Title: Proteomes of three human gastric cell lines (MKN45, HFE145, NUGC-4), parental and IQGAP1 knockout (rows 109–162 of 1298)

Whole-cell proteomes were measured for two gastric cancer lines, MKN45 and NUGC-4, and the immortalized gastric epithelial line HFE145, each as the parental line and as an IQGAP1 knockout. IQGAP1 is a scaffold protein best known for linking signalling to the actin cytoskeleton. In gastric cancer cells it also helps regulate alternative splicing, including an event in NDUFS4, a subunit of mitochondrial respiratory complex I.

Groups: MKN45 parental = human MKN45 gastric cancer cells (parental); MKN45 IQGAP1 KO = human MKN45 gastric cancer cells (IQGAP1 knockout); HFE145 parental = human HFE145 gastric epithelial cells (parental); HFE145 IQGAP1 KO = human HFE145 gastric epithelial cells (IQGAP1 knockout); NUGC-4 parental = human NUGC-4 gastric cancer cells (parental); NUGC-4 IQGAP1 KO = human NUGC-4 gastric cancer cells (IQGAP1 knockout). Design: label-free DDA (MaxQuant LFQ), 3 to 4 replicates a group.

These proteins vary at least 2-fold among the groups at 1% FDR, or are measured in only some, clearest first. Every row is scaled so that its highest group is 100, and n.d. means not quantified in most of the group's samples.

{"gene": "OCIAD2", "accession": "Q56VL3", "protein_name": "OCIA domain-containing protein 2", "MKN45 parental": 50, "MKN45 IQGAP1 KO": 64, "HFE145 parental": 7, "HFE145 IQGAP1 KO": 5, "NUGC-4 parental": 100, "NUGC-4 IQGAP1 KO": 53}
{"gene": "TUFM", "accession": "P49411", "protein_name": "Elongation factor Tu, mitochondrial", "MKN45 parental": 57, "MKN45 IQGAP1 KO": 52, "HFE145 parental": 19, "HFE145 IQGAP1 KO": 11, "NUGC-4 parental": 100, "NUGC-4 IQGAP1 KO": 83}
{"gene": "CSTB", "accession": "P04080", "protein_name": "Cystatin-B", "MKN45 parental": 93, "MKN45 IQGAP1 KO": 100, "HFE145 parental": 13, "HFE145 IQGAP1 KO": 13, "NUGC-4 parental": 14, "NUGC-4 IQGAP1 KO": 19}
{"gene": "LUZP1", "accession": "Q86V48", "protein_name": "Leucine zipper protein 1", "MKN45 parental": 4, "MKN45 IQGAP1 KO": 8, "HFE145 parental": 65, "HFE145 IQGAP1 KO": 100, "NUGC-4 parental": "n.d.", "NUGC-4 IQGAP1 KO": 4}
{"gene": "HTATIP2", "accession": "Q9BUP3", "protein_name": "Protein HTATIP2", "MKN45 parental": 5, "MKN45 IQGAP1 KO": 3, "HFE145 parental": "n.d.", "HFE145 IQGAP1 KO": "n.d.", "NUGC-4 parental": 100, "NUGC-4 IQGAP1 KO": 46}
{"gene": "RECQL", "accession": "P46063", "protein_name": "ATP-dependent DNA helicase Q1", "MKN45 parental": 16, "MKN45 IQGAP1 KO": 17, "HFE145 parental": 100, "HFE145 IQGAP1 KO": 90, "NUGC-4 parental": 6, "NUGC-4 IQGAP1 KO": "n.d."}
{"gene": "RHOT2", "accession": "Q8IXI1", "protein_name": "Mitochondrial Rho GTPase 2", "MKN45 parental": 14, "MKN45 IQGAP1 KO": 10, "HFE145 parental": 8, "HFE145 IQGAP1 KO": 5, "NUGC-4 parental": 100, "NUGC-4 IQGAP1 KO": 48}
{"gene": "NDUFS1", "accession": "P28331", "protein_name": "NADH-ubiquinone oxidoreductase 75 kDa subunit, mitochondrial", "MKN45 parental": 44, "MKN45 IQGAP1 KO": 37, "HFE145 parental": 11, "HFE145 IQGAP1 KO": 4, "NUGC-4 parental": 100, "NUGC-4 IQGAP1 KO": 46}
{"gene": "SLC25A22", "accession": "Q9H936", "protein_name": "Mitochondrial glutamate carrier 1", "MKN45 parental": 15, "MKN45 IQGAP1 KO": 13, "HFE145 parental": 5, "HFE145 IQGAP1 KO": "n.d.", "NUGC-4 parental": 100, "NUGC-4 IQGAP1 KO": 43}
{"gene": "DPY19L1", "accession": "Q2PZI1", "protein_name": "Protein C-mannosyl-transferase DPY19L1", "MKN45 parental": 30, "MKN45 IQGAP1 KO": 49, "HFE145 parental": 9, "HFE145 IQGAP1 KO": 4, "NUGC-4 parental": 100, "NUGC-4 IQGAP1 KO": 34}
{"gene": "MAPRE1", "accession": "Q15691", "protein_name": "Microtubule-associated protein RP/EB family member 1", "MKN45 parental": 60, "MKN45 IQGAP1 KO": 63, "HFE145 parental": 100, "HFE145 IQGAP1 KO": 84, "NUGC-4 parental": 16, "NUGC-4 IQGAP1 KO": 13}
{"gene": "RACGAP1", "accession": "Q9H0H5", "protein_name": "Rac GTPase-activating protein 1", "MKN45 parental": 45, "MKN45 IQGAP1 KO": 100, "HFE145 parental": 12, "HFE145 IQGAP1 KO": 12, "NUGC-4 parental": 2, "NUGC-4 IQGAP1 KO": 10}
{"gene": "PKP2", "accession": "Q99959", "protein_name": "Plakophilin-2", "MKN45 parental": 72, "MKN45 IQGAP1 KO": 100, "HFE145 parental": 3, "HFE145 IQGAP1 KO": "n.d.", "NUGC-4 parental": 15, "NUGC-4 IQGAP1 KO": 34}
{"gene": "PLCB3", "accession": "Q01970", "protein_name": "1-phosphatidylinositol 4,5-bisphosphate phosphodiesterase beta-3", "MKN45 parental": "n.d.", "MKN45 IQGAP1 KO": 4, "HFE145 parental": 85, "HFE145 IQGAP1 KO": 100, "NUGC-4 parental": 27, "NUGC-4 IQGAP1 KO": 72}
{"gene": "DSG2", "accession": "Q14126", "protein_name": "Desmoglein-2", "MKN45 parental": 67, "MKN45 IQGAP1 KO": 79, "HFE145 parental": 39, "HFE145 IQGAP1 KO": 100, "NUGC-4 parental": 10, "NUGC-4 IQGAP1 KO": 8}
{"gene": "LRPPRC", "accession": "P42704", "protein_name": "Leucine-rich PPR motif-containing protein, mitochondrial", "MKN45 parental": 55, "MKN45 IQGAP1 KO": 49, "HFE145 parental": 25, "HFE145 IQGAP1 KO": 10, "NUGC-4 parental": 100, "NUGC-4 IQGAP1 KO": 76}
{"gene": "VDAC1", "accession": "P21796", "protein_name": "Non-selective voltage-gated ion channel VDAC1", "MKN45 parental": 100, "MKN45 IQGAP1 KO": 78, "HFE145 parental": 20, "HFE145 IQGAP1 KO": 11, "NUGC-4 parental": 70, "NUGC-4 IQGAP1 KO": 50}
{"gene": "ALDH1B1", "accession": "P30837", "protein_name": "Aldehyde dehydrogenase X, mitochondrial", "MKN45 parental": 16, "MKN45 IQGAP1 KO": 13, "HFE145 parental": 7, "HFE145 IQGAP1 KO": 8, "NUGC-4 parental": 100, "NUGC-4 IQGAP1 KO": 54}
{"gene": "PITRM1", "accession": "Q5JRX3", "protein_name": "Presequence protease, mitochondrial", "MKN45 parental": 12, "MKN45 IQGAP1 KO": 19, "HFE145 parental": 6, "HFE145 IQGAP1 KO": 7, "NUGC-4 parental": 100, "NUGC-4 IQGAP1 KO": 49}
{"gene": "ANXA5", "accession": "P08758", "protein_name": "Annexin A5", "MKN45 parental": 34, "MKN45 IQGAP1 KO": 33, "HFE145 parental": 100, "HFE145 IQGAP1 KO": 92, "NUGC-4 parental": 14, "NUGC-4 IQGAP1 KO": 10}
{"gene": "DNAJC3", "accession": "Q13217", "protein_name": "DnaJ homolog subfamily C member 3", "MKN45 parental": 82, "MKN45 IQGAP1 KO": 96, "HFE145 parental": 12, "HFE145 IQGAP1 KO": 8, "NUGC-4 parental": 100, "NUGC-4 IQGAP1 KO": 64}
{"gene": "DHCR7", "accession": "Q9UBM7", "protein_name": "7-dehydrocholesterol reductase", "MKN45 parental": 71, "MKN45 IQGAP1 KO": 54, "HFE145 parental": 12, "HFE145 IQGAP1 KO": 7, "NUGC-4 parental": 100, "NUGC-4 IQGAP1 KO": 56}
{"gene": "STAT1", "accession": "P42224", "protein_name": "Signal transducer and activator of transcription 1-alpha/beta", "MKN45 parental": 21, "MKN45 IQGAP1 KO": 31, "HFE145 parental": 100, "HFE145 IQGAP1 KO": 20, "NUGC-4 parental": 8, "NUGC-4 IQGAP1 KO": 4}
{"gene": "ACO2", "accession": "Q99798", "protein_name": "Aconitate hydratase, mitochondrial", "MKN45 parental": 26, "MKN45 IQGAP1 KO": 36, "HFE145 parental": 11, "HFE145 IQGAP1 KO": 3, "NUGC-4 parental": 100, "NUGC-4 IQGAP1 KO": 72}
{"gene": "KIF23", "accession": "Q02241", "protein_name": "Kinesin-like protein KIF23", "MKN45 parental": 37, "MKN45 IQGAP1 KO": 100, "HFE145 parental": 12, "HFE145 IQGAP1 KO": 9, "NUGC-4 parental": 2, "NUGC-4 IQGAP1 KO": 6}
{"gene": "MAP4", "accession": "P27816", "protein_name": "Microtubule-associated protein 4", "MKN45 parental": 18, "MKN45 IQGAP1 KO": 17, "HFE145 parental": 97, "HFE145 IQGAP1 KO": 100, "NUGC-4 parental": 20, "NUGC-4 IQGAP1 KO": 30}
{"gene": "ANXA6", "accession": "P08133", "protein_name": "Annexin A6", "MKN45 parental": 4, "MKN45 IQGAP1 KO": "n.d.", "HFE145 parental": 81, "HFE145 IQGAP1 KO": 100, "NUGC-4 parental": "n.d.", "NUGC-4 IQGAP1 KO": "n.d."}
{"gene": "PYGB", "accession": "P11216", "protein_name": "Glycogen phosphorylase, brain form", "MKN45 parental": 76, "MKN45 IQGAP1 KO": 92, "HFE145 parental": 12, "HFE145 IQGAP1 KO": 12, "NUGC-4 parental": 71, "NUGC-4 IQGAP1 KO": 100}
{"gene": "CAVIN1", "accession": "Q6NZI2", "protein_name": "Caveolae-associated protein 1", "MKN45 parental": 6, "MKN45 IQGAP1 KO": 5, "HFE145 parental": 100, "HFE145 IQGAP1 KO": 92, "NUGC-4 parental": "n.d.", "NUGC-4 IQGAP1 KO": "n.d."}
{"gene": "ACADVL", "accession": "P49748", "protein_name": "Very long-chain specific acyl-CoA dehydrogenase, mitochondrial", "MKN45 parental": 51, "MKN45 IQGAP1 KO": 64, "HFE145 parental": 14, "HFE145 IQGAP1 KO": 11, "NUGC-4 parental": 100, "NUGC-4 IQGAP1 KO": 73}
{"gene": "PTRH2", "accession": "Q9Y3E5", "protein_name": "Peptidyl-tRNA hydrolase 2, mitochondrial", "MKN45 parental": 30, "MKN45 IQGAP1 KO": 28, "HFE145 parental": 22, "HFE145 IQGAP1 KO": 14, "NUGC-4 parental": 100, "NUGC-4 IQGAP1 KO": 52}
{"gene": "TALDO1", "accession": "P37837", "protein_name": "Transaldolase", "MKN45 parental": 11, "MKN45 IQGAP1 KO": 14, "HFE145 parental": 17, "HFE145 IQGAP1 KO": 13, "NUGC-4 parental": 100, "NUGC-4 IQGAP1 KO": 83}
{"gene": "DLD", "accession": "P09622", "protein_name": "Dihydrolipoyl dehydrogenase, mitochondrial", "MKN45 parental": 84, "MKN45 IQGAP1 KO": 87, "HFE145 parental": 24, "HFE145 IQGAP1 KO": 8, "NUGC-4 parental": 100, "NUGC-4 IQGAP1 KO": 60}
{"gene": "COX20", "accession": "Q5RI15", "protein_name": "Cytochrome c oxidase assembly protein COX20, mitochondrial", "MKN45 parental": 38, "MKN45 IQGAP1 KO": 25, "HFE145 parental": 14, "HFE145 IQGAP1 KO": 12, "NUGC-4 parental": 100, "NUGC-4 IQGAP1 KO": 64}
{"gene": "STOML2", "accession": "Q9UJZ1", "protein_name": "Stomatin-like protein 2, mitochondrial", "MKN45 parental": 53, "MKN45 IQGAP1 KO": 45, "HFE145 parental": 21, "HFE145 IQGAP1 KO": 10, "NUGC-4 parental": 100, "NUGC-4 IQGAP1 KO": 76}
{"gene": "PIR", "accession": "O00625", "protein_name": "Pirin", "MKN45 parental": 72, "MKN45 IQGAP1 KO": 100, "HFE145 parental": 8, "HFE145 IQGAP1 KO": 7, "NUGC-4 parental": 17, "NUGC-4 IQGAP1 KO": 15}
{"gene": "FAM162A", "accession": "Q96A26", "protein_name": "Protein FAM162A", "MKN45 parental": 63, "MKN45 IQGAP1 KO": 55, "HFE145 parental": 9, "HFE145 IQGAP1 KO": 6, "NUGC-4 parental": 100, "NUGC-4 IQGAP1 KO": 72}
{"gene": "CORO1C", "accession": "Q9ULV4", "protein_name": "Coronin-1C", "MKN45 parental": 13, "MKN45 IQGAP1 KO": 15, "HFE145 parental": 98, "HFE145 IQGAP1 KO": 100, "NUGC-4 parental": 30, "NUGC-4 IQGAP1 KO": 49}
{"gene": "LONP1", "accession": "P36776", "protein_name": "Lon protease homolog, mitochondrial", "MKN45 parental": 100, "MKN45 IQGAP1 KO": 93, "HFE145 parental": 21, "HFE145 IQGAP1 KO": 8, "NUGC-4 parental": 49, "NUGC-4 IQGAP1 KO": 41}
{"gene": "LCN2", "accession": "P80188", "protein_name": "Neutrophil gelatinase-associated lipocalin", "MKN45 parental": 34, "MKN45 IQGAP1 KO": 5, "HFE145 parental": "n.d.", "HFE145 IQGAP1 KO": "n.d.", "NUGC-4 parental": 100, "NUGC-4 IQGAP1 KO": 33}
{"gene": "GLUD1/GLUD2", "accession": "P00367", "protein_name": "Glutamate dehydrogenase 1, mitochondrial", "MKN45 parental": 48, "MKN45 IQGAP1 KO": 55, "HFE145 parental": 18, "HFE145 IQGAP1 KO": 8, "NUGC-4 parental": 100, "NUGC-4 IQGAP1 KO": 66}
{"gene": "CD9", "accession": "P21926", "protein_name": "CD9 antigen", "MKN45 parental": 100, "MKN45 IQGAP1 KO": 84, "HFE145 parental": 26, "HFE145 IQGAP1 KO": 11, "NUGC-4 parental": "n.d.", "NUGC-4 IQGAP1 KO": 5}
{"gene": "SLC27A4", "accession": "Q6P1M0", "protein_name": "Long-chain fatty acid transport protein 4", "MKN45 parental": 39, "MKN45 IQGAP1 KO": 40, "HFE145 parental": 20, "HFE145 IQGAP1 KO": 14, "NUGC-4 parental": 100, "NUGC-4 IQGAP1 KO": 67}
{"gene": "TPM1", "accession": "P09493", "protein_name": "Tropomyosin alpha-1 chain", "MKN45 parental": 10, "MKN45 IQGAP1 KO": 11, "HFE145 parental": 88, "HFE145 IQGAP1 KO": 100, "NUGC-4 parental": 23, "NUGC-4 IQGAP1 KO": 39}
{"gene": "FIS1", "accession": "Q9Y3D6", "protein_name": "Mitochondrial fission 1 protein", "MKN45 parental": 44, "MKN45 IQGAP1 KO": 44, "HFE145 parental": 27, "HFE145 IQGAP1 KO": 16, "NUGC-4 parental": 100, "NUGC-4 IQGAP1 KO": 86}
{"gene": "POF1B", "accession": "Q8WVV4", "protein_name": "Protein POF1B", "MKN45 parental": 56, "MKN45 IQGAP1 KO": 100, "HFE145 parental": "n.d.", "HFE145 IQGAP1 KO": "n.d.", "NUGC-4 parental": 19, "NUGC-4 IQGAP1 KO": 19}
{"gene": "OPA1", "accession": "O60313", "protein_name": "Dynamin-like GTPase OPA1, mitochondrial", "MKN45 parental": 72, "MKN45 IQGAP1 KO": 97, "HFE145 parental": 24, "HFE145 IQGAP1 KO": 8, "NUGC-4 parental": 100, "NUGC-4 IQGAP1 KO": 69}
{"gene": "HSDL2", "accession": "Q6YN16", "protein_name": "Hydroxysteroid dehydrogenase-like protein 2", "MKN45 parental": 44, "MKN45 IQGAP1 KO": 42, "HFE145 parental": 15, "HFE145 IQGAP1 KO": 9, "NUGC-4 parental": 100, "NUGC-4 IQGAP1 KO": 91}
{"gene": "MCCC2", "accession": "Q9HCC0", "protein_name": "Methylcrotonoyl-CoA carboxylase beta chain, mitochondrial", "MKN45 parental": 80, "MKN45 IQGAP1 KO": 66, "HFE145 parental": 3, "HFE145 IQGAP1 KO": "n.d.", "NUGC-4 parental": 100, "NUGC-4 IQGAP1 KO": 67}
{"gene": "DSP", "accession": "P15924", "protein_name": "Desmoplakin", "MKN45 parental": 94, "MKN45 IQGAP1 KO": 100, "HFE145 parental": 6, "HFE145 IQGAP1 KO": 19, "NUGC-4 parental": 21, "NUGC-4 IQGAP1 KO": 29}
{"gene": "JUP", "accession": "P14923", "protein_name": "Junction plakoglobin", "MKN45 parental": 100, "MKN45 IQGAP1 KO": 95, "HFE145 parental": 12, "HFE145 IQGAP1 KO": 18, "NUGC-4 parental": 43, "NUGC-4 IQGAP1 KO": 67}
{"gene": "DBN1", "accession": "Q16643", "protein_name": "Drebrin", "MKN45 parental": 11, "MKN45 IQGAP1 KO": 19, "HFE145 parental": 47, "HFE145 IQGAP1 KO": 100, "NUGC-4 parental": 5, "NUGC-4 IQGAP1 KO": 8}
{"gene": "PRODH", "accession": "O43272", "protein_name": "Proline dehydrogenase 1, mitochondrial", "MKN45 parental": 5, "MKN45 IQGAP1 KO": 4, "HFE145 parental": "n.d.", "HFE145 IQGAP1 KO": 5, "NUGC-4 parental": 100, "NUGC-4 IQGAP1 KO": 35}
{"gene": "HSD17B11", "accession": "Q8NBQ5", "protein_name": "Estradiol 17-beta-dehydrogenase 11", "MKN45 parental": 27, "MKN45 IQGAP1 KO": 33, "HFE145 parental": 10, "HFE145 IQGAP1 KO": 5, "NUGC-4 parental": 100, "NUGC-4 IQGAP1 KO": 59}